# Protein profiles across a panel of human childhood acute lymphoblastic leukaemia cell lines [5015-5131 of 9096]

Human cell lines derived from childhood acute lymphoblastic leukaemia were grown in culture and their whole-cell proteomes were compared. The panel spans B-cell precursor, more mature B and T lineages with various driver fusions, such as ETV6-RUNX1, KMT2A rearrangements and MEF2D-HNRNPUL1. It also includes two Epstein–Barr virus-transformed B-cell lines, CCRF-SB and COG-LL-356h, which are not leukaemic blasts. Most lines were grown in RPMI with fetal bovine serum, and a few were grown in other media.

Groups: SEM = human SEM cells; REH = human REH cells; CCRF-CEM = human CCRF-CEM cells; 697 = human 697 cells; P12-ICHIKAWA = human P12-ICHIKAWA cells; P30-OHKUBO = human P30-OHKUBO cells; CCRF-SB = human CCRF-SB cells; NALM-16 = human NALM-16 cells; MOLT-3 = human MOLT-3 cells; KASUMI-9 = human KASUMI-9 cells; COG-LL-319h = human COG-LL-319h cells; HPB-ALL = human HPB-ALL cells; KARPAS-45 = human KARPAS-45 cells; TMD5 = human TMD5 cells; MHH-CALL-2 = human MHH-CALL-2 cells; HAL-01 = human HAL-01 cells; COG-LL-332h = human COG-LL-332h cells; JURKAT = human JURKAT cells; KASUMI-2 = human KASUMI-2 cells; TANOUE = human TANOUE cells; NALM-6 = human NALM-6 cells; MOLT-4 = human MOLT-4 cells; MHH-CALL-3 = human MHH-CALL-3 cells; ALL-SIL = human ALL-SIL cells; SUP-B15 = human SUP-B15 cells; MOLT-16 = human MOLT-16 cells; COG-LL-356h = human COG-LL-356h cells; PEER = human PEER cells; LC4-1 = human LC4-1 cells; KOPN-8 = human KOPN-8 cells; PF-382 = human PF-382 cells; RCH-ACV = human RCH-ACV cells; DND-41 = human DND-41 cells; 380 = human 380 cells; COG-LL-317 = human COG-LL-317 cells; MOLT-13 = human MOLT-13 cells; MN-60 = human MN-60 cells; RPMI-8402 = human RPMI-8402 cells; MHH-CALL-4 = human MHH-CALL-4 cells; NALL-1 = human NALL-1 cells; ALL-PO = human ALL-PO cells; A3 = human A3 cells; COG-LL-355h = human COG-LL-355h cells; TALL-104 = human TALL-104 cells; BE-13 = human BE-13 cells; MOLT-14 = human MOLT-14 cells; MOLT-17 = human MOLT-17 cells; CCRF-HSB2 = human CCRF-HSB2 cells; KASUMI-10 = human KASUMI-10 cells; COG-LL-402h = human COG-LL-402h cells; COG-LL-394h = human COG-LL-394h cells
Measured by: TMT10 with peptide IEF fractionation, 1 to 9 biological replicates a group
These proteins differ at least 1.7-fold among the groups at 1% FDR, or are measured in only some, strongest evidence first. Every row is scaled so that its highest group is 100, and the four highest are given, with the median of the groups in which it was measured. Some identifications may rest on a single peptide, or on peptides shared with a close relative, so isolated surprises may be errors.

| symbol | protein name | levels |
| --- | --- | --- |
| LRP1 | Prolow-density lipoprotein receptor-related protein 1 | REH (100), NALM-6 (90), MOLT-17 (85), NALL-1 (79), median of 51 (39) |
| LMAN2 | Vesicular integral-membrane protein VIP36 | TALL-104 (100), CCRF-SB (84), TANOUE (82), COG-LL-356h (75), median of 51 (63) |
| EIF4G3 | eukaryotic translation initiation factor 4 gamma 3 | NALM-6 (100), JURKAT (90), SEM (70), 697 (70), median of 51 (50) |
| GABARAPL2 | Gamma-aminobutyric acid receptor-associated protein-like 2 | MN-60 (100), BE-13 (90), JURKAT (88), CCRF-SB (84), median of 51 (62) |
| COX7B | cytochrome c oxidase subunit 7B | KASUMI-10 (100), NALM-16 (96), COG-LL-402h (89), CCRF-HSB2 (88), median of 51 (63) |
| MAP7D2 | MAP7 domain-containing protein 2 | COG-LL-394h (100), COG-LL-356h (58), COG-LL-402h (56), HPB-ALL (25), median of 33 (15) |
| ANKRD16 | Ankyrin repeat domain-containing protein 16 | KASUMI-10 (100), MHH-CALL-4 (86), TANOUE (83), NALL-1 (82), median of 51 (58) |
| E2F1 | Transcription factor E2F1 | COG-LL-394h (100), MHH-CALL-3 (76), NALL-1 (75), MOLT-3 (65), median of 51 (49) |
| MTERF3 | Transcription termination factor 3, mitochondrial | 697 (100), SUP-B15 (72), SEM (71), COG-LL-356h (70), median of 51 (51) |
| SLC67A1 | Solute carrier family 67 member A1 | COG-LL-394h (100), DND-41 (82), TMD5 (77), SEM (70), median of 46 (46) |
| TRIM33 | E3 ubiquitin-protein ligase TRIM33 | COG-LL-402h (100), MHH-CALL-3 (97), 697 (97), KASUMI-9 (92), median of 51 (69) |
| DIPK1A | divergent protein kinase domain 1A | KASUMI-10 (100), HPB-ALL (90), MN-60 (88), DND-41 (88), median of 51 (46) |
| DESI2 | Deubiquitinase DESI2 | 697 (100), P30-OHKUBO (95), MHH-CALL-3 (94), COG-LL-319h (90), median of 51 (54) |
| GPC6 | Glypican-6 | COG-LL-402h (100), KARPAS-45 (35), COG-LL-317 (28), 380 (24), median of 26 (11) |
| GLUD1 | Glutamate dehydrogenase 1, mitochondrial | KASUMI-10 (100), TALL-104 (85), TMD5 (83), MN-60 (81), median of 51 (64) |
| CES2 | Cocaine esterase | HPB-ALL (100), COG-LL-394h (91), KARPAS-45 (78), NALM-16 (75), median of 51 (49) |
| ARL14EP | ARL14 effector protein | 380 (100), MN-60 (98), COG-LL-319h (97), COG-LL-402h (95), median of 51 (73) |
| PRPSAP1 | Phosphoribosyl pyrophosphate synthase-associated protein 1 | COG-LL-394h (100), MOLT-14 (92), ALL-SIL (87), CCRF-HSB2 (83), median of 51 (68) |
| RRP1 | Ribosomal RNA processing protein 1 homolog A | TANOUE (100), MHH-CALL-2 (90), ALL-PO (89), MN-60 (84), median of 51 (56) |
| TM9SF3 | Transmembrane 9 superfamily member 3 | SUP-B15 (100), MHH-CALL-4 (84), COG-LL-355h (82), NALL-1 (77), median of 51 (56) |
| ZCCHC24 | Zinc finger CCHC domain-containing protein 24 | HAL-01 (100), 697 (96), RCH-ACV (91), NALM-6 (78), median of 45 (43) |
| MVD | Diphosphomevalonate decarboxylase | COG-LL-356h (100), CCRF-SB (95), KARPAS-45 (82), BE-13 (79), median of 51 (54) |
| DFFB | DNA fragmentation factor subunit beta | MN-60 (100), BE-13 (86), A3 (79), TALL-104 (77), median of 51 (57) |
| CDK16 | Cyclin-dependent kinase 16 | KOPN-8 (100), TANOUE (89), NALM-16 (85), PEER (83), median of 51 (56) |
| QPCTL | Glutaminyl-peptide cyclotransferase-like protein | KASUMI-10 (100), TMD5 (96), ALL-PO (81), LC4-1 (79), median of 51 (50) |
| EPHA4 | Ephrin type-A receptor 4 | PEER (100), COG-LL-319h (91), TALL-104 (81), KASUMI-2 (80), median of 43 (13) |
| ARB2A | Cotranscriptional regulator ARB2A | NALL-1 (100), COG-LL-402h (97), COG-LL-394h (97), HPB-ALL (95), median of 51 (66) |
| ANGEL1 | Protein angel homolog 1 | SEM (100), MN-60 (98), NALM-16 (97), KASUMI-9 (90), median of 51 (72) |
| GPD1 | Glycerol-3-phosphate dehydrogenase [NAD(+)], cytoplasmic | NALM-6 (100), TANOUE (78), KASUMI-9 (67), KASUMI-10 (56), median of 36 (30) |
| RNF144A | ring finger protein 144A | PEER (100), COG-LL-402h (86), CCRF-HSB2 (83), COG-LL-332h (74), median of 40 (25) |
| CNNM1 | Metal transporter CNNM1 | COG-LL-317 (100), MOLT-13 (74), PF-382 (58), COG-LL-402h (44), median of 16 (12) |
| MAFG | Transcription factor MafG | SUP-B15 (100), TMD5 (99), SEM (98), COG-LL-394h (87), median of 51 (61) |
| ARHGDIB | Rho GDP dissociation inhibitor beta | 380 (100), COG-LL-355h (97), CCRF-HSB2 (93), MHH-CALL-2 (88), median of 51 (62) |
| EPHA1 | Ephrin type-A receptor 1 | MOLT-13 (100), COG-LL-317 (61), TANOUE (13), TMD5 (11), median of 7 (11) |
| FAM199X | Protein FAM199X | NALM-16 (100), MOLT-16 (61), A3 (59), CCRF-HSB2 (52), median of 51 (36) |
| ALS2 | Alsin | PEER (100), BE-13 (89), A3 (85), CCRF-HSB2 (82), median of 51 (59) |
| YAE1 | Protein YAE1 homolog | ALL-PO (100), A3 (97), TANOUE (96), 697 (82), median of 51 (59) |
| GJA1 | Gap junction alpha-1 protein | KASUMI-2 (100), RCH-ACV (65), 697 (54), ALL-PO (17), median of 27 (11) |
| FARP2 | FERM, ARH/RhoGEF and pleckstrin domain protein 2 | 697 (100), TANOUE (90), CCRF-SB (82), COG-LL-356h (82), median of 51 (50) |
| PPP1R14C | Protein phosphatase 1 regulatory subunit 14C | KASUMI-2 (100), 380 (96), COG-LL-402h (90), ALL-PO (76), median of 30 (22) |
| LMBR1 | Limb region 1 protein homolog | PEER (100), P12-ICHIKAWA (99), MOLT-3 (90), CCRF-SB (87), median of 51 (57) |
| IRF2BP2 | Interferon regulatory factor 2-binding protein 2 | RCH-ACV (100), P30-OHKUBO (98), COG-LL-319h (97), KASUMI-9 (96), median of 50 (62) |
| DDX10 | Probable ATP-dependent RNA helicase DDX10 | ALL-PO (100), NALL-1 (93), TANOUE (92), A3 (84), median of 51 (60) |
| DIS3L | DIS3-like exonuclease 1 | REH (100), COG-LL-394h (85), COG-LL-355h (81), ALL-SIL (80), median of 51 (65) |
| RNF122 | RING finger protein 122 | COG-LL-317 (100), COG-LL-402h (96), COG-LL-319h (75), 697 (71), median of 51 (34) |
| CHMP4C | Charged multivesicular body protein 4c | COG-LL-356h (100), CCRF-SB (45), TANOUE (30), LC4-1 (15), median of 28 (8) |
| POLE3 | DNA polymerase epsilon subunit 3 | NALM-16 (100), MHH-CALL-3 (98), SEM (97), RPMI-8402 (96), median of 51 (71) |
| SENP8 | Sentrin-specific protease 8 | MOLT-13 (100), MOLT-14 (96), COG-LL-317 (89), KARPAS-45 (88), median of 51 (58) |
| CHMP4B | Charged multivesicular body protein 4b | COG-LL-394h (100), ALL-SIL (93), NALM-16 (86), TALL-104 (86), median of 51 (63) |
| VWA5B2 | von Willebrand factor A domain containing 5B2 | COG-LL-355h (100), COG-LL-402h (55), MHH-CALL-4 (52), REH (28), median of 23 (14) |
| PRDM8 | PR domain zinc finger protein 8 | RPMI-8402 (100), 697 (82), COG-LL-355h (44), NALL-1 (37), median of 34 (12) |
| RBKS | Ribokinase | TMD5 (100), KARPAS-45 (82), BE-13 (81), MOLT-13 (77), median of 51 (44) |
| BLM | RecQ-like DNA helicase BLM | HPB-ALL (100), MHH-CALL-2 (91), KARPAS-45 (88), 697 (87), median of 51 (71) |
| SURF6 | Surfeit locus protein 6 | JURKAT (100), REH (99), ALL-PO (85), HAL-01 (84), median of 51 (61) |
| GMPPA | Mannose-1-phosphate guanylyltransferase regulatory subunit alpha | TALL-104 (100), COG-LL-356h (79), CCRF-SB (79), PEER (77), median of 51 (52) |
| CPN1 | Carboxypeptidase N catalytic chain | COG-LL-355h (100), KASUMI-10 (49), TALL-104 (36), TMD5 (36), median of 42 (9) |
| DYRK1B | Dual specificity tyrosine-phosphorylation-regulated kinase 1B | KASUMI-10 (100), MHH-CALL-4 (81), CCRF-SB (78), BE-13 (68), median of 50 (33) |
| SOS2 | Son of sevenless homolog 2 | COG-LL-394h (100), TALL-104 (96), NALM-16 (89), COG-LL-355h (71), median of 51 (54) |
| DLG4 | discs large MAGUK scaffold protein 4 | MOLT-13 (100), MOLT-3 (96), TALL-104 (92), RCH-ACV (86), median of 51 (60) |
| HEG1 | Protein HEG homolog 1 | TALL-104 (100), KASUMI-10 (91), CCRF-SB (74), RPMI-8402 (71), median of 50 (36) |
| GRIPAP1 | GRIP1-associated protein 1 | KASUMI-10 (100), NALM-16 (98), TALL-104 (91), COG-LL-355h (79), median of 51 (65) |
| ZPR1 | Zinc finger protein ZPR1 | TANOUE (100), A3 (99), JURKAT (93), ALL-PO (86), median of 51 (70) |
| KLF5 | Krueppel-like factor 5 | TALL-104 (100), 697 (74), BE-13 (57), TMD5 (53), median of 43 (25) |
| MTIF2 | Translation initiation factor IF-2, mitochondrial | MN-60 (100), KASUMI-10 (96), TANOUE (90), LC4-1 (89), median of 51 (64) |
| TRMT44 | Probable tRNA (uracil-O(2)-)-methyltransferase | CCRF-SB (100), JURKAT (90), A3 (78), KARPAS-45 (75), median of 51 (57) |
| ACBD4 | Acyl-CoA-binding domain-containing protein 4 | ALL-SIL (100), BE-13 (92), MOLT-16 (89), PEER (86), median of 51 (53) |
| ATXN3 | ataxin 3 | MOLT-14 (100), BE-13 (99), NALL-1 (95), PEER (88), median of 51 (69) |
| BCORL1 | BCL6 corepressor like 1 | COG-LL-402h (100), KASUMI-2 (88), P30-OHKUBO (77), COG-LL-355h (76), median of 40 (47) |
| GNG12 | Guanine nucleotide-binding protein G(I)/G(S)/G(O) subunit gamma-12 | COG-LL-355h (100), COG-LL-394h (86), MHH-CALL-4 (78), KASUMI-2 (68), median of 51 (28) |
| PUM3 | Pumilio homolog 3 | TANOUE (100), JURKAT (98), REH (97), ALL-PO (96), median of 51 (67) |
| MANEAL | Glycoprotein endo-alpha-1,2-mannosidase-like protein | COG-LL-394h (100), KASUMI-10 (97), NALM-16 (97), MOLT-4 (96), median of 51 (63) |
| XPO5 | Exportin-5 | ALL-PO (100), TANOUE (99), MOLT-4 (91), A3 (91), median of 51 (70) |
| ACTR10 | Actin-related protein 10 | TALL-104 (100), CCRF-HSB2 (80), BE-13 (80), MOLT-17 (79), median of 51 (62) |
| TRUB1 | Pseudouridylate synthase TRUB1 | SEM (100), SUP-B15 (99), COG-LL-402h (99), MHH-CALL-2 (95), median of 51 (76) |
| SPOUT1 | 28S rRNA (uridine-N(3))-methyltransferase | MOLT-4 (100), NALM-6 (99), MOLT-16 (96), A3 (94), median of 51 (73) |
| PWWP2A | PWWP domain-containing protein 2A | REH (100), COG-LL-402h (95), SUP-B15 (90), COG-LL-319h (89), median of 51 (66) |
| NDUFV3 | NADH dehydrogenase [ubiquinone] flavoprotein 3, mitochondrial | MN-60 (100), MOLT-13 (99), MHH-CALL-2 (95), TALL-104 (90), median of 51 (68) |
| XPOT | Exportin-T | NALL-1 (100), SUP-B15 (98), LC4-1 (95), ALL-PO (94), median of 51 (68) |
| ZNF510 | Zinc finger protein 510 | REH (100), HPB-ALL (97), COG-LL-319h (95), COG-LL-402h (93), median of 50 (63) |
| MYD88 | MYD88 innate immune signal transduction adaptor | CCRF-SB (100), COG-LL-402h (98), COG-LL-332h (98), MOLT-13 (97), median of 51 (81) |
| C2CD5 | C2 domain-containing protein 5 | COG-LL-355h (100), BE-13 (100), MHH-CALL-4 (91), COG-LL-394h (84), median of 51 (69) |
| ICE1 | Little elongation complex subunit 1 | A3 (100), RPMI-8402 (74), RCH-ACV (71), MOLT-4 (71), median of 51 (55) |
| RAB5B | Ras-related protein Rab-5B | COG-LL-355h (100), MHH-CALL-3 (93), COG-LL-394h (89), COG-LL-319h (82), median of 51 (60) |
| ZFP36L2 | mRNA decay activator protein ZFP36L2 | P12-ICHIKAWA (100), DND-41 (95), A3 (88), ALL-SIL (88), median of 51 (60) |
| UPF2 | Regulator of nonsense transcripts 2 | NALL-1 (100), 380 (94), COG-LL-355h (88), MHH-CALL-4 (86), median of 51 (72) |
| DCAKD | dephospho-CoA kinase domain containing | MOLT-14 (100), COG-LL-317 (97), ALL-PO (95), MOLT-13 (92), median of 51 (67) |
| SPTAN1 | spectrin alpha, non-erythrocytic 1 | COG-LL-394h (100), MOLT-14 (98), COG-LL-402h (96), TMD5 (91), median of 51 (63) |
| ARFGAP2 | ADP ribosylation factor GTPase activating protein 2 | KOPN-8 (100), SEM (95), TALL-104 (91), KASUMI-2 (80), median of 46 (42) |
| PURB | Transcriptional regulator protein Pur-beta | TALL-104 (100), PEER (93), TMD5 (93), PF-382 (89), median of 51 (68) |
| PIP4P2 | phosphatidylinositol-4,5-bisphosphate 4-phosphatase 2 | COG-LL-355h (100), COG-LL-317 (86), TALL-104 (84), CCRF-CEM (84), median of 51 (56) |
| CNPY3 | Protein canopy homolog 3 | COG-LL-355h (100), KASUMI-10 (86), MHH-CALL-4 (84), TMD5 (80), median of 51 (57) |
| NDUFAF4 | NADH dehydrogenase [ubiquinone] 1 alpha subcomplex assembly factor 4 | KASUMI-10 (100), ALL-PO (95), DND-41 (83), HAL-01 (81), median of 51 (61) |
| DDHD2 | Triacylglycerol hydrolase DDHD2 | NALM-6 (100), CCRF-HSB2 (95), DND-41 (92), ALL-PO (88), median of 51 (65) |
| ITGA3 | Integrin alpha-3 | TALL-104 (100), CCRF-HSB2 (89), CCRF-CEM (66), PEER (44), median of 33 (16) |
| IGSF8 | Immunoglobulin superfamily member 8 | MN-60 (100), TANOUE (97), A3 (90), CCRF-CEM (90), median of 51 (65) |
| ZNRF1 | E3 ubiquitin-protein ligase ZNRF1 | BE-13 (100), COG-LL-394h (83), COG-LL-317 (76), P12-ICHIKAWA (74), median of 51 (43) |
| SMARCC2 | SWI/SNF complex subunit SMARCC2 | COG-LL-355h (100), COG-LL-402h (94), 380 (91), COG-LL-319h (86), median of 51 (61) |
| TRIP11 | Thyroid receptor-interacting protein 11 | TALL-104 (100), TANOUE (99), NALM-16 (95), COG-LL-356h (95), median of 51 (76) |
| BLTP3A | Bridge-like lipid transfer protein family member 3A | BE-13 (100), SUP-B15 (96), PEER (93), 697 (91), median of 51 (73) |
| PANK1 | pantothenate kinase 1 | 697 (100), MOLT-4 (91), MOLT-14 (86), PEER (85), median of 51 (67) |
| TNFSF10 | Tumor necrosis factor ligand superfamily member 10 | TALL-104 (100), RPMI-8402 (82), DND-41 (63), COG-LL-332h (59), median of 30 (9) |
| UBAP2 | ubiquitin associated protein 2 | MOLT-4 (100), TANOUE (94), 697 (89), PEER (86), median of 51 (69) |
| LDHB | L-lactate dehydrogenase B chain | MOLT-4 (100), KARPAS-45 (100), 697 (99), TANOUE (99), median of 51 (83) |
| SCRIB | Protein scribble homolog | MOLT-3 (100), RCH-ACV (77), SUP-B15 (74), MOLT-4 (72), median of 51 (42) |
| CEP97 | Centrosomal protein of 97 kDa | JURKAT (100), RPMI-8402 (87), MOLT-3 (85), CCRF-CEM (80), median of 51 (63) |
| TNK2 | tyrosine kinase non receptor 2 | TALL-104 (100), MHH-CALL-4 (94), COG-LL-402h (87), KASUMI-2 (87), median of 51 (59) |
| CUL1 | Cullin-1 | TANOUE (100), KASUMI-2 (99), REH (98), MOLT-16 (95), median of 51 (78) |
| CSNK1E | Casein kinase I isoform epsilon | JURKAT (100), P30-OHKUBO (99), 697 (98), NALL-1 (97), median of 51 (75) |
| ABHD12 | Lysophosphatidylserine lipase ABHD12 | KASUMI-10 (100), TALL-104 (99), COG-LL-394h (93), DND-41 (82), median of 51 (60) |
| OS9 | Protein OS-9 | KASUMI-2 (100), TANOUE (92), MHH-CALL-3 (90), TALL-104 (90), median of 51 (51) |
| ZFX | Zinc finger X-chromosomal protein | COG-LL-319h (100), COG-LL-394h (95), MHH-CALL-2 (88), MHH-CALL-3 (86), median of 51 (61) |
| BARD1 | BRCA1-associated RING domain protein 1 | KOPN-8 (100), 380 (98), MHH-CALL-3 (94), SEM (93), median of 51 (73) |
| TAF7 | Transcription initiation factor TFIID subunit 7 | REH (100), MHH-CALL-3 (99), COG-LL-319h (97), KASUMI-9 (96), median of 51 (78) |
| SLC2A4RG | SLC2A4 regulator | COG-LL-394h (100), CCRF-CEM (54), CCRF-HSB2 (44), ALL-PO (41), median of 51 (28) |
| STX2 | Syntaxin-2 | TALL-104 (100), JURKAT (90), REH (89), ALL-PO (83), median of 51 (64) |
| SLC5A3 | Sodium/myo-inositol cotransporter | NALM-16 (100), TALL-104 (93), COG-LL-317 (86), MOLT-16 (86), median of 51 (52) |
| EXOC8 | Exocyst complex component 8 | TALL-104 (100), MOLT-13 (99), CCRF-HSB2 (98), CCRF-CEM (94), median of 51 (77) |